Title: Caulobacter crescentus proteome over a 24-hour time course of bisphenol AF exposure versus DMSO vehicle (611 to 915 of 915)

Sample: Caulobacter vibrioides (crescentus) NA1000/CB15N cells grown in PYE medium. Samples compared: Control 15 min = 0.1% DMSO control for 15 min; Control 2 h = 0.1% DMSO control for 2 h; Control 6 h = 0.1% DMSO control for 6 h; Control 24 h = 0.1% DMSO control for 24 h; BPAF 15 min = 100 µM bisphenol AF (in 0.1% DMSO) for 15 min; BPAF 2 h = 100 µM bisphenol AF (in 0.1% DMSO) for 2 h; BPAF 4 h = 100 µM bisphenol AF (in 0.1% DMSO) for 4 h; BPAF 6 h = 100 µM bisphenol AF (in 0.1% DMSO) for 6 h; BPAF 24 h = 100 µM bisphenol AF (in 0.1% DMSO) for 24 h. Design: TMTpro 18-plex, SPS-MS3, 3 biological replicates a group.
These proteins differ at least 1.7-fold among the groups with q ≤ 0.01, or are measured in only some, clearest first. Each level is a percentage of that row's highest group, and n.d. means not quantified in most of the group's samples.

symbol,description,Control 15 min,Control 2 h,Control 6 h,Control 24 h,BPAF 15 min,BPAF 2 h,BPAF 4 h,BPAF 6 h,BPAF 24 h
CCNA_00818,Glutathione S-transferase,50,54,57,84,60,53,58,54,100
surF1,SURF1-like protein,78,80,86,100,84,66,59,56,59
CCNA_00700,TonB-dependent receptor,45,44,57,64,49,47,52,60,100
CCNA_01600,"Methane oxygenase, PmoA family",41,43,41,100,41,46,44,42,47
CCNA_02236,Chitooligosaccharide deacetylase,100,93,98,63,91,87,79,75,55
rpsS,Small ribosomal subunit protein uS19,79,75,67,52,82,100,93,97,62
CCNA_00777,PAS family GGDEF/EAL protein,89,78,78,46,100,97,94,96,67
CCNA_01464,Uncharacterized protein,55,68,100,72,51,49,50,53,63
CCNA_02489,"Acetate/3-ketoacid CoA transferase, subunit B",42,39,53,100,47,40,40,40,47
CCNA_02169,Thioesterase superfamily protein,70,69,50,42,81,81,84,94,100
flaN,Flagellar hook-associated protein 1,88,71,62,50,95,99,96,100,87
CCNA_01080,SbsA Ig-like domain-containing protein,75,79,84,85,82,66,58,54,100
CCNA_03670,Diacylglycerol kinase related protein,57,53,65,96,60,55,59,56,100
cleD,Two-component receiver protein CleD,95,100,90,50,83,99,99,99,71
mnmA,tRNA-specific 2-thiouridylase MnmA,95,88,67,57,94,100,98,96,72
CCNA_00635,CHASE2 membrane receptor,89,92,100,99,85,87,85,83,51
CCNA_00710,Alpha/beta hydrolase family protein,58,66,100,50,42,53,54,56,68
CCNA_00859,"Acetyltransferase, GNAT family",40,44,46,76,46,42,44,47,100
CCNA_03106,BolA protein,52,59,100,92,64,62,63,69,92
CCNA_03119,Uncharacterized protein,56,54,60,100,58,61,61,58,51
tsf,Elongation factor Ts,58,62,91,100,66,61,60,59,100
CCNA_03093,OsmC-related redox protein,93,84,73,55,100,91,92,89,70
groEL,Chaperonin GroEL,90,78,65,54,91,94,100,97,65
CCNA_02873,Bleomycin resistance protein,58,60,67,100,59,53,53,56,92
CCNA_02130,Pyruvate kinase,61,59,57,69,65,64,62,64,100
CCNA_03069,Lumazine-bd-2 family protein,94,82,81,60,100,94,87,85,53
CCNA_03937,Uncharacterized protein,100,94,92,43,55,41,41,50,25
CCNA_01636,Alkaline phosphatase,52,59,62,69,58,53,54,56,100
CCNA_01912,Protein ydhR,98,86,75,57,100,93,88,87,61
malA,TonB-dependent maltose outer membrane transporter malA,57,68,100,79,62,63,62,73,60
CCNA_03669,Outer membrane protein,52,53,43,79,48,54,55,58,100
CCNA_03712,ExoD-family ABC transport membrane permease,61,55,62,39,88,79,64,70,100
CCNA_02686,N-carbamoyl-L-amino acid hydrolase,96,89,86,66,100,96,87,86,57
CCNA_00804,ASC-1 homology domain protein,93,92,75,60,83,98,100,100,55
CCNA_01023,Tryptophan halogenase superfamily protein,57,57,70,100,60,55,61,68,82
CCNA_01155,TonB-dependent outer membrane receptor,79,100,88,56,91,95,99,98,53
CCNA_00914,Acetyltransferase,56,60,69,92,65,72,75,78,100
CCNA_03120,Chemotaxis protein cheW,60,78,100,49,71,65,64,64,63
CCNA_01025,Uncharacterized protein,95,89,82,54,95,100,96,94,66
CCNA_00838,Alpha-glucosidase,58,55,66,100,62,66,63,63,86
CCNA_02910,TonB-dependent receptor,86,90,100,68,93,93,93,92,57
CCNA_02986,Uncharacterized protein,75,79,91,100,64,60,64,62,49
CCNA_02202,SCP domain protein,50,49,58,64,57,53,52,56,100
acrB5,Cation/multidrug efflux pump acrB5,64,66,72,100,68,62,56,57,88
flgL,Flagellar hook-associated protein FlgL,95,79,67,50,89,90,96,100,82
mmcA,SOS-regulated glyoxalase family protein,54,46,41,100,51,51,48,49,55
CCNA_03126,phospholipase C,60,59,51,100,62,60,58,60,83
CCNA_02278,Conserved hypothetical membrane protein,29,43,46,59,56,74,66,64,100
glyQ,Glycine--tRNA ligase alpha subunit,51,52,85,87,64,59,59,61,100
xerC,Tyrosine recombinase XerC,99,95,67,47,77,91,100,100,46
CCNA_01017,Acyl-CoA synthetase,61,57,65,100,63,66,64,63,84
CCNA_01119,Uncharacterized protein,58,87,100,62,57,56,56,58,90
CCNA_00568,N-acetylglucosamine-6-phosphate deacetylase,57,49,36,100,70,66,58,63,89
infA,Translation initiation factor IF-1,97,95,88,56,91,98,96,100,65
CCNA_01042,TonB-dependent receptor,56,61,89,100,58,60,64,65,67
mipZ,Division plane positioning ATPase MipZ,58,60,79,98,55,57,58,57,100
rpsN,Small ribosomal subunit protein uS14,69,71,63,50,94,95,99,100,81
CCNA_02185,Acetolactate synthase,68,74,55,91,61,74,74,74,100
CCNA_02703,5-hydroxyisourate hydrolase,97,100,72,60,85,90,80,82,50
CCNA_01828,DUF2939 domain-containing protein,36,38,45,100,38,38,39,40,68
CCNA_03449,S-adenosylmethionine-dependent methyltransferase,60,58,82,100,57,64,62,61,56
CCNA_03838,Gluconate 2-dehydrogenase/glyoxylate reductase/hydroxypyruvate reductase,44,44,100,89,45,46,49,46,72
CCNA_02743,TonB dependent receptor,49,66,100,68,77,80,84,82,65
sigT,RNA polymerase EcfG family sigma factor sigT,51,57,65,83,52,54,54,54,100
rpsM,Small ribosomal subunit protein uS13,90,87,68,54,84,100,94,94,72
leuD,3-isopropylmalate dehydratase small subunit,57,57,60,65,64,58,62,61,100
cheD,Probable chemoreceptor glutamine deamidase CheD,88,100,70,48,90,97,92,92,69
CCNA_00877,Uncharacterized protein,64,61,70,100,72,68,58,53,65
CCNA_00399,"Zinc metallohydrolase, glyoxalase II family",56,58,58,100,60,59,58,58,73
exbB,TonB accessory protein exbB,50,53,80,100,59,54,58,59,96
CCNA_00394,YCII-related domain protein,54,63,52,100,45,50,56,57,69
cpaD,Pilus assembly protein CpaD,71,100,62,33,97,72,74,68,74
CCNA_00170,TonB-dependent receptor,16,16,17,100,18,19,21,18,22
CCNA_03676,Aminoglycoside N(6')-acetyltransferase type 1,58,47,45,50,65,63,62,64,100
CCNA_02337,Nonspecific lipid-transfer protein,60,58,81,96,60,60,57,58,100
dgcA,diguanylate cyclase,62,54,69,100,80,81,77,79,100
CCNA_00757,Lysyl-tRNA synthetase,91,91,100,92,92,50,53,60,84
CCNA_00959,TetR-family transcriptional regulator,40,42,41,100,33,37,33,32,57
CCNA_02268,Laminin G domain protein,87,90,100,38,87,72,70,71,50
glnA2,Glutamine synthetase,55,53,66,100,58,61,59,57,92
sdhC,Succinate dehydrogenase cytochrome b556 subunit,30,36,100,94,40,39,47,45,96
CCNA_00056,Ribosomal-protein-S18-alanine acetyltransferase,69,81,49,89,42,81,91,100,67
CCNA_01398,Peptidyl-prolyl cis-trans isomerase,76,72,100,89,73,58,57,55,72
CCNA_01632,Uncharacterized protein,96,100,79,47,92,92,88,77,60
CCNA_00110,RNA-binding protein ProXp-ala,93,99,86,42,84,96,99,100,71
CCNA_01535,Single-stranded DNA-binding protein,88,93,79,49,91,95,100,94,73
CCNA_03595,S-adenosylmethionine-dependent methyltransferase,57,57,71,100,58,55,59,57,61
CCNA_01657,Lipoprotein,70,65,49,91,73,75,74,72,100
CCNA_03521,Pectin lyase-related protein,94,90,84,78,100,77,70,63,55
CCNA_01369,"Acyl-CoA dehydrogenase, short-chain specific",76,71,57,75,76,79,82,84,100
CCNA_00870,DUF1178 domain-containing protein,100,84,67,56,99,95,91,88,64
ftsL,Cell division protein FtsL,84,89,100,83,89,84,77,71,56
cpaB,Pilus assembly protein CpaB,91,88,100,57,97,86,75,70,62
gcvPB,Probable glycine dehydrogenase (decarboxylating) subunit 2,57,63,78,100,60,58,61,62,83
phyR,Anti-anti sigma factor/receiver protein PhyR,62,63,74,100,64,55,57,58,75
CCNA_00760,histidine kinase,46,46,58,100,52,52,50,51,79
CCNA_03428,UPF0335 protein CCNA_03428,91,98,75,60,74,96,96,100,49
CCNA_02218,DnaJ-like protein djlA,71,70,77,51,75,66,66,77,100
zitP,Zinc-finger pilus regulatory protein ZitP,100,91,63,54,82,98,94,90,70
CCNA_02692,YceI-like domain protein,55,59,70,100,59,59,61,63,79
CCNA_03169,SH3 domain protein,68,55,60,100,67,63,65,61,52
CCNA_00833,NAD(P)H dehydrogenase (quinone),67,64,62,48,70,100,94,92,53
CCNA_00164,O-antigen polymerase,100,90,76,64,86,94,93,85,50
CCNA_02918,von Willebrand factor type A domain protein,57,55,42,68,55,59,61,66,100
CCNA_03272,histidine kinase,56,68,84,100,56,58,66,65,94
stpC,Stalk cross-band protein StpC,74,68,89,83,78,57,53,51,100
CCNA_01854,GntR-family transcriptional regulator,93,80,71,43,94,92,90,100,79
CCNA_02758,Lipoprotein,60,66,67,45,58,66,63,70,100
CCNA_01608,TetR-family transcriptional regulator,91,76,57,56,96,100,94,85,71
CCNA_00187,NUP-family purine nucleoside permease,85,87,92,100,79,79,78,77,54
CCNA_03141,Phosphoserine phosphatase,61,56,51,100,60,62,59,55,83
CCNA_02984,Conserved hypothetical membrane protein,54,54,100,94,55,50,49,49,95
rodZ,Helix-turn-helix DNA-binding protein RodZ,76,81,100,74,73,73,71,72,54
CCNA_02260,Conserved hypothetical membrane protein,62,68,58,100,58,55,61,66,85
hisI,Phosphoribosyl-AMP cyclohydrolase,100,98,73,62,80,93,92,90,54
CCNA_03887,Protein-glutamine gamma-glutamyltransferase-like C-terminal domain-containing protein,47,64,89,100,60,57,58,65,74
vanA,Vanillate demethylase oxygenase subunit A vanA,57,58,54,100,62,61,61,58,81
CCNA_00021,"Aerobic-type carbon monoxide dehydrogenase, large subunit CoxL",65,60,56,98,77,80,83,80,100
CCNA_00378,Thiol:disulfide interchange protein dsbA,100,99,93,63,95,64,57,56,56
CCNA_00338,TonB-dependent receptor,65,76,98,100,76,81,82,84,50
CCNA_02967,histidine kinase,51,54,61,100,60,63,58,61,87
mmcB,SOS-induced DUF1052 family protein,54,49,59,100,59,58,57,59,79
cpdR,Two-component receiver protein CpdR,96,100,99,56,94,94,92,88,65
CCNA_01182,Glutathione S-transferase,58,59,67,100,66,69,67,66,85
rnhA,Ribonuclease H,91,95,76,64,80,97,100,99,53
CCNA_00990,General stress protein 17O,54,59,58,100,57,56,60,61,81
CCNA_01200,TonB-dependent receptor,36,29,29,22,47,100,83,82,49
CCNA_03092,Cytochrome P450 family protein,54,53,55,87,56,58,56,56,100
CCNA_01228,Pyrazinamidase/nicotinamidase,72,70,42,94,63,66,74,69,100
CCNA_03058,Carbon-nitrogen hydrolase,54,60,55,100,55,55,55,56,71
CCNA_03437,DUF4136 domain-containing protein,78,86,98,100,90,67,58,55,92
CCNA_00061,Cytochrome p450,57,56,70,100,60,56,55,53,65
CCNA_02959,"Zn-dependent hydrolase, glyoxalase II family",76,74,87,48,100,100,85,90,56
CCNA_01249,ABC-transporter substrate binding protein,100,100,79,87,71,85,83,77,51
mucR2,ROS/MUCR transcriptional regulator MucR2,50,56,87,82,56,59,64,64,100
CCNA_02912,"Prolyl 4-hydroxylase, alpha subunit",37,46,52,63,49,42,44,41,100
CCNA_00694,ATP-dependent DNA helicase,96,79,66,57,96,100,95,93,75
CCNA_00566,mannonate dehydratase,83,77,56,94,92,89,87,85,100
cleB,Single domain receiver protein CleB,55,62,85,100,69,57,58,61,77
CCNA_00318,Uncharacterized protein,98,100,93,54,88,93,95,100,54
CCNA_00319,"Acetyltransferase, GNAT family",69,94,75,100,53,64,69,69,76
CCNA_01947,thioredoxin-dependent peroxiredoxin,58,64,55,71,58,54,59,66,100
tacA,DNA-binding transcriptional regulator NtrC,85,100,95,54,76,73,75,76,82
aroQ,3-dehydroquinate dehydratase,62,74,64,55,84,97,99,100,62
CCNA_00957,Porin O,93,90,90,54,98,99,100,98,62
CCNA_01903,Urea carboxylase-associated protein 2,56,57,71,90,60,61,57,61,100
CCNA_02212,Gluconolactonase,57,46,64,100,55,58,56,54,75
parD4,Antitoxin protein parD4,94,100,86,53,80,93,92,97,60
CCNA_02680,Conserved transmembrane protein,47,50,68,100,58,60,59,57,74
mscL,Large-conductance mechanosensitive channel,54,58,85,100,59,61,56,59,62
CCNA_01015,Multicopper oxidase PcoA,59,52,66,100,62,57,57,54,79
rnhB,Ribonuclease HII,55,60,73,92,59,62,58,58,100
CCNA_03326,histidine kinase,84,96,100,54,91,92,92,92,94
CCNA_03713,RNA polymerase sigma-54 factor,94,85,93,55,100,93,96,94,76
CCNA_00769,TetR family transcriptional regulator,85,94,78,55,86,87,94,100,89
fixH,Cation pump-linked membrane protein fixH,80,61,75,97,100,76,66,57,90
CCNA_03266,DUF962 domain-containing protein,56,55,54,56,81,82,79,76,100
dhmA,Haloalkane dehalogenase,100,66,58,55,73,73,75,75,47
clpP,ATP-dependent Clp protease proteolytic subunit,94,87,44,60,70,100,91,84,56
CCNA_03202,Lipid A 3-O-deacylase PagL,73,79,100,52,60,52,57,58,35
CCNA_00770,TetR family transcriptional regulator,91,87,78,77,100,90,88,85,54
CCNA_02748,Uncharacterized protein,88,100,77,40,91,80,81,80,64
CCNA_02311,Transcription initiation protein,63,66,59,98,58,53,57,57,100
CCNA_00352,Integral membrane protein,80,79,58,51,64,100,91,95,46
CCNA_01210,Nucleotidyltransferase family protein,91,84,73,57,100,89,85,83,70
CCNA_01747,3-oxoacyl-[acyl-carrier-protein] reductase,100,99,91,52,99,95,94,93,85
CCNA_01089,DUF4139 domain-containing protein,49,48,61,67,48,52,53,54,100
hisE,Phosphoribosyl-ATP pyrophosphatase,99,95,77,70,74,93,97,100,54
hipB,HTH transcriptional regulator,95,84,74,56,73,93,92,100,49
CCNA_02415,Xre-family transcriptional regulator,89,71,49,65,99,100,85,86,71
CCNA_00419,Fasciclin domain cell surface protein,59,60,54,69,53,62,62,56,100
CCNA_01699,LacI-family transcriptional regulator,62,62,55,91,62,63,64,64,100
CCNA_00380,Conserved hypothetical cytosolic protein,46,58,100,84,54,51,54,53,83
CCNA_03877,Protoporphyrinogen IX oxidase,77,81,64,46,80,92,99,100,76
CCNA_03539,MmcQ/YjbR family DNA-binding protein,51,57,56,100,60,53,53,49,57
CCNA_03369,TspO protein,49,58,43,84,48,63,62,62,100
lpxB,Lipid-A-disaccharide synthase,49,57,60,74,63,55,55,56,100
CCNA_01585,TonB-dependent receptor,88,90,82,58,81,92,96,100,77
CCNA_02595,Zn finger TFIIB-family transcription factor,50,41,39,100,65,46,49,47,76
CCNA_02581,DUF3291 domain-containing protein,100,91,96,67,92,89,80,84,46
CCNA_02934,DUF998 domain-containing protein,57,60,75,91,66,67,70,74,100
CCNA_02754,L-lysine/L-arginine carboxypeptidase,60,96,69,100,55,52,55,55,59
CCNA_02493,"3-carboxy-cis,cis-muconate cycloisomerase",61,57,59,100,55,61,61,61,55
CCNA_03401,Conserved hypothetical cytosolic protein,93,99,74,68,79,100,96,98,56
CCNA_02913,Uncharacterized protein,64,71,88,100,62,58,64,63,86
fljM,Flagellin,84,100,83,91,50,74,75,82,76
CCNA_02484,Trans-feruloyl-CoA hydratase,57,65,100,92,68,69,67,72,98
CCNA_02521,Putative pre-16S rRNA nuclease,95,100,83,56,87,91,94,96,92
CCNA_00019,Molybdopterin-guanine dinucleotide biosynthesis protein A,50,61,76,100,50,54,53,57,80
CCNA_00823,LuxR-like DNA-binding protein,72,77,60,33,100,86,69,74,65
fcl,GDP-L-fucose synthase,76,100,83,58,63,65,67,68,52
CCNA_00691,Ferredoxin,100,99,76,64,72,94,92,85,55
CCNA_03333,histidine kinase,53,50,57,80,50,54,51,48,100
CCNA_00309,Inositol monophosphatase,58,63,66,100,50,63,61,58,89
CCNA_00388,Esterase lipase Family protein,93,91,100,68,83,51,53,66,97
CCNA_01208,Two-component response regulator,97,100,98,57,88,85,86,89,89
CCNA_00355,Pentapeptide repeat protein,81,100,91,56,75,81,84,85,79
CCNA_03370,Acetyltransferase,56,55,55,76,59,53,54,54,100
chvI,Two-component response regulator chvI,73,79,56,69,74,78,80,80,100
CCNA_00693,Heat shock protein 15,71,60,68,100,65,63,57,62,85
CCNA_00085,Dienelactone hydrolase-related protein,61,60,77,76,58,61,65,69,100
CCNA_03795,Tellurium resistance protein terB,67,53,45,100,71,70,67,65,63
CCNA_00743,NnrU family membrane protein,62,70,64,87,55,73,79,78,100
thiS,ThiaminS ubiquitin-like sulfur carrier protein ThiS,65,69,100,46,66,65,65,70,42
CCNA_03072,TetR-family transcriptional regulator,87,82,55,74,100,99,93,92,79
rsaA,S-layer protein rsaA,58,57,89,94,71,59,63,59,100
CCNA_02315,Cro/CI-family transcriptional regulator,99,95,68,83,94,100,94,92,56
CCNA_01846,histidine kinase,53,52,54,100,57,58,58,55,67
CCNA_02916,DUF4159 domain-containing protein,49,52,48,58,55,52,50,50,100
CCNA_03084,Conserved hypothetical membrane protein,57,61,82,100,63,61,65,61,67
CCNA_02630,Uncharacterized protein,92,100,91,74,75,84,83,82,56
CCNA_03432,Aldose 1-epimerase,95,86,53,90,100,90,84,83,95
CCNA_02613,Rieske (2Fe-2S) domain protein,70,72,81,100,64,55,51,61,65
CCNA_01861,Pre-toxin TG domain-containing protein,87,78,66,44,95,100,95,98,74
CCNA_00725,Methylated-DNA--protein-cysteine methyltransferase,49,58,53,93,48,47,55,47,100
CCNA_02902,"Xylan alpha-1,2-glucuronidase",58,57,61,100,60,64,54,56,88
mopJ,PAS-family motility and cell cycle regulatory protein MopJ,94,77,51,46,83,96,100,94,89
CCNA_03436,histidine kinase,56,60,73,91,65,66,65,63,100
rpmA,Large ribosomal subunit protein bL27,91,100,86,54,87,81,73,77,77
CCNA_01902,Nickel-responsive regulator NikR,63,64,56,91,59,62,68,67,100
CCNA_01051,TonB-dependent receptor,58,53,81,100,55,62,59,61,53
CCNA_03113,Membrane-associated phospholipid phosphatase,89,82,42,70,62,100,90,84,60
CCNA_01810,Coenzyme Q-binding protein,90,79,56,60,95,100,85,81,75
CCNA_02647,PBP2-family ligand-binding transcriptional regulator,65,58,54,91,77,73,71,65,100
popZ,Pole-organizing protein popZ,62,57,90,100,80,57,61,68,97
CCNA_03327,Uncharacterized protein,92,71,41,97,100,82,70,60,41
CCNA_01090,DUF4139 domain-containing protein,54,57,64,66,55,63,60,61,100
CCNA_00387,Uncharacterized protein,93,83,57,69,84,100,96,95,68
CCNA_02487,4-hydroxybenzoate 3-monooxygenase,75,71,58,100,76,76,78,84,48
CCNA_03678,Outer membrane protein,61,64,53,100,49,49,49,49,58
CCNA_00596,RpoE-family sigma factor,83,66,52,100,82,78,85,88,96
pulD,Type II secretion pathway protein D,51,52,67,100,51,48,48,49,60
CCNA_01202,Membrane alanine aminopeptidase,63,65,69,100,61,57,59,59,55
phd,"SpoVT-AbrB family transcription factor, phd antitoxin",32,48,75,52,49,40,41,44,100
CCNA_03270,AsnC-family transcriptional regulator,99,95,64,67,73,99,100,97,54
CCNA_03095,Small-conductance mechanosensitive channel,57,68,59,90,60,65,64,63,100
CCNA_01125,Uncharacterized protein,62,63,44,85,62,61,63,64,100
CCNA_01748,Methyltransferase,84,83,58,100,87,90,92,92,100
CCNA_02999,Putative DNA-binding domain-containing protein,100,94,86,55,73,82,82,99,56
CCNA_00815,Dioxygenase,59,63,70,100,62,60,57,62,75
CCNA_01716,MotA/TolQ/ExbB proton channel family protein,64,77,100,54,74,76,75,75,61
CCNA_00182,Type II secretion system protein N,81,85,94,100,81,82,73,71,56
cydB,"Cytochrome bd-type quinol oxidase, subunit 2 cydB",62,51,58,100,58,64,60,59,62
CCNA_00191,N-acetylglutamate synthase domain protein,59,57,65,74,64,55,55,59,100
CCNA_02923,TonB-dependent receptor,78,79,86,100,73,86,78,94,39
CCNA_02267,Serine hydrolase family protein,72,74,86,56,94,80,80,85,100
CCNA_01995,Phosphatidate cytidylyltransferase,76,89,88,50,100,88,83,87,76
CCNA_00481,HipB transcriptional regulator,36,45,53,60,52,44,41,46,100
CCNA_00089,MHYT/PAS-family GGDEF/EAL protein,79,84,100,51,85,90,84,88,85
CCNA_03779,DUF2794 domain-containing protein,94,95,59,53,75,92,88,100,66
CCNA_02995,Glutathione S-transferase,59,72,66,36,69,64,63,62,100
CCNA_02695,Uncharacterized protein,78,80,57,56,100,66,60,56,59
CCNA_03000,UPF0276 protein CCNA_03000,82,82,86,55,100,83,81,88,64
CCNA_02010,DUF1467 domain-containing protein,54,40,64,74,67,77,81,79,100
CCNA_01762,YjgP/YjgQ family membrane permease,54,53,53,100,52,48,51,47,62
CCNA_01158,Transmembrane protein,79,75,100,72,95,79,78,71,55
CCNA_02074,IAA acetyltransferase,62,75,100,60,57,61,63,66,97
CCNA_03209,Acetyl-coenzyme A synthetase,51,48,72,100,76,60,56,59,62
nagA,N-acetyl-glucosamine/N-acetyl-chitin oligosaccharide outer membrane transporter nagA,63,69,58,100,65,77,83,92,80
CCNA_02589,BolA-related transcriptional regulator,100,94,67,65,100,82,74,78,56
CCNA_03366,DoxX family protein,100,79,63,89,97,75,66,62,57
CCNA_00038,Uncharacterized protein,68,68,66,55,74,71,65,61,100
CCNA_01790,Protein-export membrane protein SecG,80,87,68,60,73,83,92,100,57
CCNA_03637,Triphosphate tunnel metalloenzyme family protein,56,65,82,86,65,70,70,70,100
ccmA,Cytochrome c biogenesis ATP-binding export protein CcmA,77,81,48,57,65,92,91,100,71
CCNA_03938,Lipoprotein,49,49,65,100,49,54,62,61,63
CCNA_00390,ADP-heptose--LPS heptosyltransferase,60,57,57,100,62,65,62,60,75
CCNA_00629,Methyl-accepting chemotaxis protein,57,66,100,90,64,66,74,80,71
CCNA_00213,Ribosomal-protein-alanine acetyltransferase,92,87,81,55,77,91,98,100,63
cpaG,TadB-related pilus assembly protein CpaG,76,79,80,57,97,94,98,100,78
CCNA_02618,AsnC-family transcriptional regulator,76,69,57,100,78,82,82,84,100
CCNA_01939,ADP-ribosylglycohydrolase,97,100,51,51,72,80,80,78,66
CCNA_02386,O-antigen ligase related enzyme,66,73,76,50,100,84,83,80,89
staR,Transcriptional regulator of stalk biogenesis staR,55,100,91,56,53,59,71,80,70
CCNA_00393,RNA polymerase sigma factor,57,52,79,100,72,72,70,68,92
CCNA_02154,GCN5-related N-acetyltransferase,62,49,55,100,42,65,77,77,64
CCNA_03559,Uncharacterized protein,90,100,79,46,93,73,72,70,65
CCNA_01115,histidine kinase,78,87,82,55,85,83,85,81,100
CCNA_01014,Cys-tRNA(Pro)/Cys-tRNA(Cys) deacylase,93,91,87,57,100,85,86,84,83
CCNA_02263,GlcG-family protein,51,78,85,100,69,58,63,62,87
CCNA_01885,Short chain dehydrogenase,70,71,88,100,71,75,75,82,57
qoxA,Ubiquinol oxidase subunit 2,100,91,74,80,84,84,90,86,57
CCNA_03074,C factor cell-cell signaling protein,86,72,45,61,100,99,98,87,74
CCNA_00175,Type II secretion system core protein G,68,65,54,100,67,77,80,82,76
CCNA_01865,Periplasmic multidrug efflux lipoprotein,64,78,48,56,100,95,90,90,80
CCNA_00685,RNA polymerase sigma factor,89,99,63,62,56,99,92,100,58
pulE,Type II secretion system protein E,54,56,72,100,58,59,58,58,71
CCNA_03724,SMODS and SLOG-associating 2TM effector domain-containing protein,57,54,61,100,61,62,59,62,61
CCNA_01288,Bcr/CflA family efflux transporter,100,92,87,90,88,94,95,94,48
CCNA_03381,glycerophosphodiester phosphodiesterase,60,59,66,100,60,57,59,56,73
CCNA_01619,NYN domain protein,86,88,100,55,76,70,78,83,59
cheBII,Protein-glutamate methylesterase/protein-glutamine glutaminase,86,85,58,58,61,100,84,83,61
plsY,Glycerol-3-phosphate acyltransferase,56,64,69,100,50,63,61,58,67
CCNA_00696,O6-methylguanine-DNA methyltransferase,57,60,82,60,69,66,65,66,100
CCNA_03099,Uncharacterized protein,75,98,100,55,76,77,80,84,54
CCNA_02742,Major facilitator superfamily (MFS) profile domain-containing protein,66,62,91,100,55,62,65,68,56
CCNA_00792,Glycosyltransferase,61,64,53,100,58,61,64,61,57
CCNA_01070,DUF599 domain-containing protein,65,58,68,100,55,66,66,62,69
CCNA_01967,Pentapeptide repeat protein,58,68,88,79,64,69,64,63,100
CCNA_01362,Two-component response regulator,55,61,63,90,62,64,63,63,100
qoxB,Quinol cytochrome oxidase polypeptide I,79,69,57,100,72,83,83,82,76
CCNA_03698,Thiol-disulfide oxidoreductase,54,55,58,74,68,71,63,65,100
CCNA_01375,Lactoylglutathione lyase,88,82,55,100,86,86,85,84,96
CCNA_01944,McrA-family restriction endonuclease,56,58,84,100,70,70,76,77,86
srp,Signal recognition particle protein,75,85,82,58,78,85,91,87,100